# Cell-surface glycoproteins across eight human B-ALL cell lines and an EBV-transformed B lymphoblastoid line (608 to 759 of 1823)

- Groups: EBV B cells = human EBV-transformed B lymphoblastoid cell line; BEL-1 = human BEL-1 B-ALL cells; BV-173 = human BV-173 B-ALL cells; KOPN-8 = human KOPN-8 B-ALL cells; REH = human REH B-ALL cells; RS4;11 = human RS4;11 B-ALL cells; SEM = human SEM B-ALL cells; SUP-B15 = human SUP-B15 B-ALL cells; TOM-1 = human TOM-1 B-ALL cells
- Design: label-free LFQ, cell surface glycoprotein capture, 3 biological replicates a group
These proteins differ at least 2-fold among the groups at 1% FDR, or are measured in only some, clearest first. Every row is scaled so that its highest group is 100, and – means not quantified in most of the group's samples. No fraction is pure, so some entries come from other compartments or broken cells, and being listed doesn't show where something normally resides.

| Gene | Name | EBV B cells | BEL-1 | BV-173 | KOPN-8 | REH | RS4;11 | SEM | SUP-B15 | TOM-1 |
| --- | --- | --- | --- | --- | --- | --- | --- | --- | --- | --- |
| NPTN | Neuroplastin | 26 | 51 | 18 | 51 | 100 | 28 | 55 | 23 | 65 |
| ERAP2 | Endoplasmic reticulum aminopeptidase 2 | 60 | 21 | 31 | 19 | 25 | 13 | 21 | 100 | 31 |
| GGH | Gamma-glutamyl hydrolase | 7 | 31 | 100 | 7 | 9 | 71 | 83 | 66 | 72 |
| BCAP31 | B-cell receptor-associated protein 31 | 9 | 76 | 100 | 13 | 19 | 6 | 17 | 38 | 12 |
| MAN1B1 | Endoplasmic reticulum mannosyl-oligosaccharide 1,2-alpha-mannosidase | 52 | 16 | 63 | 33 | 15 | 15 | 32 | 54 | 100 |
| FAM234A | Protein FAM234A | 40 | 100 | 50 | 55 | 97 | 26 | 89 | 22 | 78 |
| APOBEC3C | DNA dC->dU-editing enzyme APOBEC-3C | 100 | 36 | 20 | 65 | 51 | 20 | 15 | 13 | – |
| SPTAN1 | Spectrin alpha chain, non-erythrocytic 1 | 30 | 18 | 32 | 14 | 49 | 51 | 26 | 100 | 40 |
| TYK2 | Non-receptor tyrosine-protein kinase TYK2 | 75 | 38 | 22 | 43 | 70 | 8 | 60 | 100 | 25 |
| SEPTIN1 | Septin-1 | 28 | 69 | – | 100 | 15 | 14 | – | – | – |
| NDUFAB1 | Acyl carrier protein, mitochondrial | 46 | 33 | 43 | 11 | 36 | 35 | 20 | 100 | 19 |
| ATP11B | Phospholipid-transporting ATPase IF | 73 | 35 | 16 | 61 | 39 | 37 | 53 | 69 | 100 |
| ERVH48-1 | Suppressyn | – | – | 100 | – | 45 | 62 | 9 | 33 | 18 |
| ADAM10 | Disintegrin and metalloproteinase domain-containing protein 10 | 23 | 43 | 38 | 31 | 100 | 66 | 97 | 34 | 55 |
| NKRF | NF-kappa-B-repressing factor | 42 | 100 | 62 | 25 | 34 | 41 | 70 | 25 | 19 |
| SLC12A2 | Solute carrier family 12 member 2 | 35 | 28 | 15 | 37 | 31 | 23 | 100 | 45 | 27 |
| TUBG1/TUBG2 | Tubulin gamma-1 chain | 91 | 100 | 23 | 86 | 64 | 85 | 33 | 29 | 32 |
| SAMM50 | Sorting and assembly machinery component 50 homolog | 58 | 38 | 100 | 19 | 44 | 43 | 32 | 85 | 71 |
| MRPS22 | Small ribosomal subunit protein mS22 | 58 | 27 | 22 | 24 | 42 | 100 | 52 | 12 | 24 |
| GALK1 | Galactokinase | 14 | 100 | 25 | 34 | 28 | 31 | 26 | 26 | 51 |
| SIGIRR | Single Ig IL-1-related receptor | – | 100 | 12 | 52 | 37 | 23 | 49 | 28 | 55 |
| HNRNPF | Heterogeneous nuclear ribonucleoprotein F | 56 | 33 | 32 | 37 | 45 | 100 | 41 | 30 | 23 |
| KCNJ2 | Inward rectifier potassium channel 2 | – | 7 | – | – | – | 100 | – | – | – |
| IL2RG | Cytokine receptor common subunit gamma | 77 | 66 | 14 | 43 | 100 | 13 | 77 | 54 | 23 |
| TSPAN9 | Tetraspanin-9 | – | – | – | – | 100 | 8 | – | – | – |
| IPO7 | Importin-7 | 15 | 71 | 51 | 100 | 76 | 30 | 29 | 38 | 41 |
| ERAP1 | Endoplasmic reticulum aminopeptidase 1 | 20 | 22 | 30 | 34 | 36 | 24 | 39 | 88 | 100 |
| LRRC8C | Volume-regulated anion channel subunit LRRC8C | 26 | 26 | 19 | 28 | 100 | 36 | 45 | 24 | 57 |
| LACTB | Serine beta-lactamase-like protein LACTB, mitochondrial | 100 | – | 42 | – | 10 | 11 | – | – | – |
| ADAM9 | Disintegrin and metalloproteinase domain-containing protein 9 | 41 | – | 14 | – | 71 | 30 | 87 | 40 | 100 |
| IDH3B | Isocitrate dehydrogenase [NAD] subunit beta, mitochondrial | 100 | 84 | 38 | 75 | 16 | 49 | 31 | 26 | 25 |
| RARS1 | Arginine--tRNA ligase, cytoplasmic | 100 | 58 | 81 | 80 | 45 | 49 | 30 | 18 | 43 |
| RCL1 | RNA 3'-terminal phosphate cyclase-like protein | 39 | 67 | 54 | 100 | 27 | 39 | 16 | – | – |
| DHX9 | ATP-dependent RNA helicase A | 48 | 52 | 20 | 41 | 49 | 100 | 28 | 27 | 23 |
| ETFA | Electron transfer flavoprotein subunit alpha, mitochondrial | 64 | 100 | 32 | 62 | 21 | 49 | 23 | 35 | 9 |
| DUT | Deoxyuridine 5'-triphosphate nucleotidohydrolase, mitochondrial | 15 | 42 | 23 | 100 | 44 | 32 | 44 | 32 | 30 |
| PDLIM7 | PDZ and LIM domain protein 7 | 15 | 29 | 12 | – | 12 | 20 | 14 | 28 | 100 |
| SYNE3 | Nesprin-3 | 20 | 23 | 19 | – | 22 | 100 | 18 | 28 | 33 |
| CCAR1 | Cell division cycle and apoptosis regulator protein 1 | 98 | 15 | 75 | 32 | 30 | 100 | 19 | 43 | 32 |
| ATAD2 | ATPase family AAA domain-containing protein 2 | 18 | 91 | 100 | 40 | 9 | 43 | 75 | 15 | 17 |
| ATP2A3 | Sarcoplasmic/endoplasmic reticulum calcium ATPase 3 | 47 | 19 | 17 | 100 | 79 | 21 | 14 | – | – |
| EPB41L2 | Band 4.1-like protein 2 | 26 | 25 | 31 | 100 | 63 | 33 | 60 | 48 | 19 |
| VDAC2 | Non-selective voltage-gated ion channel VDAC2 | 39 | 31 | 86 | 14 | 43 | 100 | 38 | 70 | 78 |
| JAG1 | Protein jagged-1 | 7 | – | – | – | 100 | – | – | – | – |
| DPP7 | Dipeptidyl peptidase 2 | – | 11 | 100 | 5 | – | 11 | 10 | 30 | 72 |
| HNRNPH2 | Heterogeneous nuclear ribonucleoprotein H2 | 33 | 100 | 37 | 17 | 27 | 77 | 19 | 21 | 30 |
| SNTB2 | Beta-2-syntrophin | 15 | 45 | 12 | 38 | 24 | 24 | – | 100 | 24 |
| RHEB | GTP-binding protein Rheb | 10 | 100 | 32 | 68 | 17 | 19 | 61 | 27 | 43 |
| LY9 | T-lymphocyte surface antigen Ly-9 | 36 | 100 | – | 65 | 24 | 11 | 47 | 50 | 44 |
| TPM4 | Tropomyosin alpha-4 chain | 19 | 19 | 36 | 29 | 37 | 14 | 55 | 42 | 100 |
| DDX19B | ATP-dependent RNA helicase DDX19B | – | 38 | – | 100 | 15 | – | – | – | – |
| SPPL2B | Signal peptide peptidase-like 2B | 65 | 54 | 20 | 100 | 76 | 40 | 93 | 85 | 55 |
| CNNM3 | Metal transporter CNNM3 | 27 | 79 | 34 | 68 | 73 | 22 | 100 | 89 | 78 |
| CDS2 | Phosphatidate cytidylyltransferase 2 | 43 | – | 100 | 23 | 34 | 47 | 15 | 66 | 40 |
| SLC12A6 | Solute carrier family 12 member 6 | 100 | 27 | 16 | 19 | 27 | 18 | 25 | 37 | 35 |
| SRPRA | Signal recognition particle receptor subunit alpha | 100 | 51 | 44 | 44 | 14 | 35 | 26 | 39 | 94 |
| MACROH2A1 | Core histone macro-H2A.1 | 19 | 44 | 27 | 32 | 100 | 91 | 47 | 66 | 51 |
| PTPN1 | Tyrosine-protein phosphatase non-receptor type 1 | 100 | 56 | – | 44 | 28 | 56 | 40 | 15 | – |
| EMC1 | ER membrane protein complex subunit 1 | 49 | 25 | 100 | 14 | 22 | 33 | 46 | 63 | 42 |
| MRPL44 | Large ribosomal subunit protein mL44 | 100 | 30 | 39 | 16 | 42 | 79 | 21 | 13 | 13 |
| SCAMP3 | Secretory carrier-associated membrane protein 3 | 30 | 46 | 93 | 48 | 18 | 28 | 30 | 100 | 90 |
| DIP2B | Disco-interacting protein 2 homolog B | 27 | 20 | 8 | 48 | 51 | 16 | 25 | 49 | 100 |
| SLC2A3 | Solute carrier family 2, facilitated glucose transporter member 3 | 39 | – | 46 | 39 | 19 | 8 | 68 | 94 | 100 |
| JAM2 | Junctional adhesion molecule B | 44 | 21 | – | – | 51 | 13 | 100 | – | – |
| NIBAN3 | Protein Niban 3 | – | 11 | 63 | 100 | – | 28 | 20 | 12 | – |
| IDH2 | Isocitrate dehydrogenase [NADP], mitochondrial | 52 | 58 | 17 | 35 | 28 | 100 | 19 | 13 | 25 |
| SUCLG2 | Succinate--CoA ligase [GDP-forming] subunit beta, mitochondrial | 100 | 18 | 27 | 46 | 52 | 23 | 53 | 61 | 50 |
| TMEM263 | Transmembrane protein 263 | 9 | – | 7 | 100 | 14 | – | 9 | 10 | 63 |
| APMAP | Adipocyte plasma membrane-associated protein | 16 | 17 | 100 | 5 | 19 | 21 | 43 | 81 | 60 |
| FCMR | Immunoglobulin mu Fc receptor | 45 | 15 | 100 | 64 | – | 8 | 33 | – | 63 |
| RAB11B/RAB11A | Ras-related protein Rab-11B | 23 | 74 | 32 | 100 | 23 | 29 | 18 | 34 | 20 |
| ZNF512 | Zinc finger protein 512 | 27 | 52 | 19 | 29 | 100 | 81 | 69 | 48 | 76 |
| PLXDC2 | Plexin domain-containing protein 2 | – | – | – | – | – | 10 | 100 | 26 | – |
| CD47 | Leukocyte surface antigen CD47 | 21 | 44 | 24 | 63 | 100 | 32 | 42 | 74 | 58 |
| VWA8 | von Willebrand factor A domain-containing protein 8 | 100 | 56 | 38 | 74 | – | 74 | 13 | 40 | 23 |
| ZNF143 | Zinc finger protein 143 | – | 100 | – | – | – | 11 | – | – | – |
| UFL1 | E3 UFM1-protein ligase 1 | 100 | 88 | 41 | 79 | 21 | 65 | 29 | 61 | 54 |
| CUL4A | Cullin-4A | 27 | 100 | 65 | 89 | 31 | 25 | 16 | 18 | 39 |
| TMED4 | Transmembrane emp24 domain-containing protein 4 | 40 | – | 46 | – | 13 | 10 | 23 | 82 | 100 |
| DAP3 | Small ribosomal subunit protein mS29 | 71 | 60 | 42 | 21 | 40 | 100 | 44 | 18 | 18 |
| DGLUCY | D-glutamate cyclase, mitochondrial | – | 29 | 27 | 15 | 28 | 45 | 30 | 18 | 100 |
| THAP11 | THAP domain-containing protein 11 | 19 | 100 | 15 | 44 | 26 | 51 | 29 | – | 40 |
| SLC25A40 | Mitochondrial glutathione transporter SLC25A40 | 39 | 100 | 45 | 34 | 23 | 32 | 71 | 35 | 12 |
| RHOG | Rho-related GTP-binding protein RhoG | 100 | 41 | 77 | 91 | 66 | 28 | 97 | 42 | 76 |
| SEC63 | Translocation protein SEC63 homolog | 13 | 44 | 63 | 9 | 39 | 30 | 26 | 100 | 53 |
| ERLIN1 | Erlin-1 | 17 | 51 | 92 | 30 | 28 | 32 | 58 | 45 | 100 |
| CLEC2D | C-type lectin domain family 2 member D | – | 7 | 22 | 100 | 56 | 9 | 36 | 13 | 19 |
| ERGIC1 | Endoplasmic reticulum-Golgi intermediate compartment protein 1 | 16 | 54 | 100 | 36 | 36 | 43 | 34 | 82 | 76 |
| WDR1 | WD repeat-containing protein 1 | 25 | 66 | 30 | 13 | 21 | 25 | 31 | 20 | 100 |
| GFPT1 | Glutamine--fructose-6-phosphate aminotransferase [isomerizing] 1 | 100 | 18 | 33 | 30 | 15 | 23 | 43 | 44 | 34 |
| MRPL4 | Large ribosomal subunit protein uL4m | 79 | 31 | 48 | 13 | 29 | 100 | 34 | 24 | 33 |
| ACO2 | Aconitate hydratase, mitochondrial | 97 | 27 | 27 | 4 | 27 | 100 | 67 | 50 | 54 |
| HMGB1 | High mobility group protein B1 | 13 | 41 | 54 | 24 | 74 | 41 | 100 | 44 | 48 |
| ATP5F1A | ATP synthase F(1) complex subunit alpha, mitochondrial | 78 | 37 | 30 | 40 | 30 | 100 | 35 | 52 | 37 |
| MTPN | Myotrophin | 18 | 66 | 35 | 100 | 68 | – | 48 | 21 | 53 |
| LARS1 | Leucine--tRNA ligase, cytoplasmic | 23 | 86 | 98 | 100 | 43 | 48 | 51 | 78 | 66 |
| RPS7 | Small ribosomal subunit protein eS7 | 27 | 53 | 36 | 100 | 18 | 15 | 31 | 20 | 29 |
| SLC9A7 | Sodium/hydrogen exchanger 7 | 100 | 21 | 33 | 30 | 52 | 22 | – | 38 | 70 |
| MAN2B1 | Lysosomal alpha-mannosidase | 33 | 11 | 81 | 7 | 26 | 21 | 10 | 10 | 100 |
| LAMP2 | Lysosome-associated membrane glycoprotein 2 | 88 | 25 | 42 | 13 | 72 | 100 | 36 | 32 | 46 |
| TMED10 | Transmembrane emp24 domain-containing protein 10 | 58 | 13 | 75 | 19 | 35 | 33 | 83 | 83 | 100 |
| PI4KA | Phosphatidylinositol 4-kinase alpha | 42 | 78 | 61 | 100 | 48 | 17 | 29 | 87 | 79 |
| ZNF22 | Zinc finger protein 22 | 11 | 53 | 51 | 50 | 64 | 100 | 72 | 51 | 65 |
| H4C1 | Histone H4 | 17 | 36 | 32 | 12 | 64 | 85 | 100 | 36 | 21 |
| HEXB | Beta-hexosaminidase subunit beta | 9 | 8 | 54 | – | 22 | 40 | 59 | 45 | 100 |
| CDK5 | Cyclin-dependent kinase 5 | 28 | 30 | 23 | 21 | 100 | 39 | 50 | 82 | 62 |
| PSIP1 | PC4 and SFRS1-interacting protein | 36 | 72 | 27 | 100 | 42 | 63 | 30 | 46 | 19 |
| NASP | Nuclear autoantigenic sperm protein | 24 | 14 | 61 | 38 | 72 | 61 | 41 | 100 | 54 |
| LRRC8B | Volume-regulated anion channel subunit LRRC8B | 25 | 64 | 35 | 19 | 100 | 70 | 53 | 32 | 84 |
| GARS1 | Glycine--tRNA ligase | 54 | 15 | 47 | 25 | 50 | 100 | 32 | 99 | 35 |
| HNRNPK | Heterogeneous nuclear ribonucleoprotein K | 49 | 51 | 23 | 59 | 94 | 100 | 38 | 41 | 22 |
| NPR1 | Atrial natriuretic peptide receptor 1 | – | – | – | – | 100 | – | – | – | 15 |
| CTSC | Dipeptidyl peptidase 1 | 54 | 7 | 58 | – | 13 | 30 | 42 | 100 | 59 |
| IFNGR1 | Interferon gamma receptor 1 | 98 | 38 | 15 | 88 | 68 | 13 | 64 | 42 | 100 |
| ATP5MG | ATP synthase F(0) complex subunit g, mitochondrial | 100 | 30 | 33 | 93 | 36 | 85 | 45 | 38 | 29 |
| CAP1 | Adenylyl cyclase-associated protein 1 | 73 | 13 | 46 | 20 | 26 | 13 | 82 | 23 | 100 |
| SLC20A2 | Sodium-dependent phosphate transporter 2 | 15 | 19 | 34 | 45 | 17 | 31 | 82 | 52 | 100 |
| AP3M1 | AP-3 complex subunit mu-1 | 100 | 58 | 16 | 52 | 50 | 41 | 26 | 31 | 29 |
| RPL27A | Large ribosomal subunit protein uL15 | 100 | 49 | 35 | 27 | 71 | 91 | 56 | 44 | 50 |
| STK39 | STE20/SPS1-related proline-alanine-rich protein kinase | – | 17 | 22 | 44 | 100 | 51 | 76 | 99 | 91 |
| SMC2 | Structural maintenance of chromosomes protein 2 | 45 | 77 | 22 | 100 | 57 | 42 | 71 | 27 | 22 |
| HSPA5 | Endoplasmic reticulum chaperone BiP | 71 | 18 | 65 | 23 | 24 | 43 | 47 | 100 | 37 |
| RPS27 | Small ribosomal subunit protein eS27 | 89 | 66 | 31 | 98 | 100 | 57 | 50 | 20 | 37 |
| PLPP1 | Phospholipid phosphatase 1 | 35 | 65 | – | 54 | 65 | 18 | 100 | 67 | 46 |
| FZD6 | Frizzled-6 | – | – | 37 | – | – | – | – | 12 | 100 |
| CORO1B | Coronin-1B | 18 | 20 | 100 | 26 | – | 26 | 46 | 56 | 55 |
| POR | NADPH--cytochrome P450 reductase | 100 | – | 9 | – | – | 42 | 39 | 34 | – |
| TUBB4A | Tubulin beta-4A chain | 25 | 30 | 16 | 53 | 100 | 54 | 13 | – | – |
| SCRIB | Protein scribble homolog | 15 | 17 | 49 | 18 | 23 | 32 | 56 | 100 | 35 |
| IMPDH2 | Inosine-5'-monophosphate dehydrogenase 2 | 40 | 67 | 75 | 22 | 38 | 84 | 100 | 95 | 97 |
| ORAI3 | Protein orai-3 | 11 | 100 | 59 | 95 | 19 | 21 | 43 | 27 | 44 |
| SEC22B | Vesicle-trafficking protein SEC22b | 100 | 17 | 16 | – | 19 | 27 | 29 | 11 | 14 |
| PRDX3 | Thioredoxin-dependent peroxide reductase, mitochondrial | 25 | 16 | 100 | 7 | 24 | 30 | 31 | 34 | 66 |
| GNL2 | Nucleolar GTP-binding protein 2 | 40 | 26 | 15 | 32 | 100 | 64 | 42 | 50 | 31 |
| TMC8 | Transmembrane channel-like protein 8 | 45 | 34 | 20 | 34 | 11 | 29 | 100 | 28 | 58 |
| PACC1 | Proton-activated chloride channel | 44 | 43 | 50 | 39 | 22 | 14 | 25 | 100 | 41 |
| MRPL28 | Large ribosomal subunit protein bL28m | 100 | 39 | 34 | 24 | 24 | 97 | 34 | 19 | 45 |
| LRP8 | Low-density lipoprotein receptor-related protein 8 | 17 | 33 | 35 | – | 100 | 22 | 79 | – | 33 |
| SRP14 | Signal recognition particle 14 kDa protein | 51 | 51 | 50 | 32 | 96 | 98 | 50 | 100 | 22 |
| CLDND1 | Claudin domain-containing protein 1 | 45 | 37 | 16 | 50 | 100 | 47 | 65 | 61 | 99 |
| RAB14 | Ras-related protein Rab-14 | 23 | 48 | 19 | 100 | 24 | 45 | 27 | 26 | 15 |
| KPNA2 | Importin subunit alpha-1 | 50 | 74 | 34 | 64 | 58 | 100 | 18 | 31 | 8 |
| DERL1 | Derlin-1 | 41 | 37 | 100 | 22 | 56 | 92 | 73 | 85 | 98 |
| GPC2 | Glypican-2 | – | – | – | – | 100 | 21 | – | – | 11 |
| CANX | Calnexin | 23 | 25 | 100 | 11 | 20 | 26 | 31 | 69 | 61 |
| CTNNB1 | Catenin beta-1 | 32 | – | – | – | – | 41 | 27 | 21 | 100 |
| MYH10 | Myosin-10 | 30 | 20 | 80 | 21 | 62 | 34 | 23 | 100 | 64 |
| NUP188 | Nucleoporin NUP188 | 48 | 61 | 20 | 42 | 34 | 100 | 34 | 17 | 33 |
| SLC22A16 | Solute carrier family 22 member 16 | – | 44 | – | – | 100 | 15 | – | – | – |
| RACK1 | Small ribosomal subunit protein RACK1 | 100 | 40 | 36 | 65 | 18 | 52 | 19 | 20 | 27 |
| SDHA | Succinate dehydrogenase [ubiquinone] flavoprotein subunit, mitochondrial | 54 | 19 | 100 | 5 | 35 | 36 | 33 | 28 | 15 |
| PHF6 | PHD finger protein 6 | 23 | 100 | 41 | 87 | 56 | 48 | 41 | 30 | 19 |